**Serum proteome of male piglets at weaning and 21 days later, by maternal ω6:ω3 diet and post-weaning seaweed**

Sows were fed either a standard diet with a high ω6:ω3 polyunsaturated fatty acid ratio or a diet with a low ratio throughout pregnancy and lactation. Their male piglets were sampled for serum on the day of weaning, at about four weeks of age. They were sampled again after 21 days on a commercial post-weaning feed with or without powdered brown seaweed (Ascophyllum nodosum). The weaning groups combine piglets that were later split between the seaweed and control feeds, because supplementation had not yet started at that point.

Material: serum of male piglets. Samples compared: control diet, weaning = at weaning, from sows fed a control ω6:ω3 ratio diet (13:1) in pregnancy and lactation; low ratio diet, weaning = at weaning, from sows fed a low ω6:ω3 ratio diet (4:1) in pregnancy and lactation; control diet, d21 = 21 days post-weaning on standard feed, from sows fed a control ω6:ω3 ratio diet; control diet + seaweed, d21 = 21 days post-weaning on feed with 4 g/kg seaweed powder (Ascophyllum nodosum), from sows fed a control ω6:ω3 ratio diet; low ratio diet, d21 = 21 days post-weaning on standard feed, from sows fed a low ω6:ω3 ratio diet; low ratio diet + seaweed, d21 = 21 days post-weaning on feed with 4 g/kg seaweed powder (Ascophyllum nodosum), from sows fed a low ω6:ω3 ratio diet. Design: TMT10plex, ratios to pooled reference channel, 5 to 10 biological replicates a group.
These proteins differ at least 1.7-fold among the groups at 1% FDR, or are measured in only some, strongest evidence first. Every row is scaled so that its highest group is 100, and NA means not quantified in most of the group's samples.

| id | protein id | name | control diet, weaning | low ratio diet, weaning | control diet, d21 | control diet + seaweed, d21 | low ratio diet, d21 | low ratio diet + seaweed, d21 |
| --- | --- | --- | --- | --- | --- | --- | --- | --- |
| HRG | A0A481B9A6 | Histidine-rich glycoprotein | 27 | 22 | 93 | 99 | 100 | 85 |
| A0A480QMR6 | A0A480QMR6 | IgM | 27 | 40 | 76 | 52 | 96 | 100 |
| A0A480PRQ0 | A0A480PRQ0 | Serum amyloid A protein | 100 | 96 | 17 | 18 | 22 | 22 |
| A0A480Y8T9 | A0A480Y8T9 | Alpha-1-antichymotrypsin | 100 | 96 | 20 | 22 | 27 | 38 |
| APOA4 | A0A4X1T1L0 | Apolipoprotein A-IV | 98 | 100 | 38 | 35 | 40 | 42 |
| APOB | A0A4X1U273 | Vitellogenin domain-containing protein | 100 | 96 | 51 | 53 | 58 | 57 |
| LOC396684 | F1SCC7 | SERPIN domain-containing protein | 79 | 100 | 34 | 33 | 42 | 43 |
| TF | P09571 | Serotransferrin | 27 | 49 | 41 | 52 | 94 | 100 |
| TTR | A0A5G2QIE9 | Transthyretin | 42 | 36 | 75 | 73 | 100 | 57 |
| APOC3 | A0A5G2QLU1 | Apolipoprotein C-III | 100 | 92 | 57 | 49 | 60 | 65 |
| NECTIN2 | A0A4X1W1F9 | Apolipoprotein E | 91 | 100 | 56 | 65 | 69 | 62 |
| A0A287A1M4 | A0A287A1M4 | Uncharacterized protein | 53 | 64 | 85 | 65 | 81 | 100 |

Apolipoproteins A-IV, B, C-III and E are highest at weaning, as are serum amyloid A and alpha-1-antichymotrypsin. This fits suckling piglets on fat-rich sow milk, with an inflammatory signal around weaning. Histidine-rich glycoprotein and IgM are higher at day 21, and serotransferrin is highest in the day-21 piglets from low-ratio sows. Differences between the two time points reflect age and the switch from milk to solid feed as well as any dietary treatment.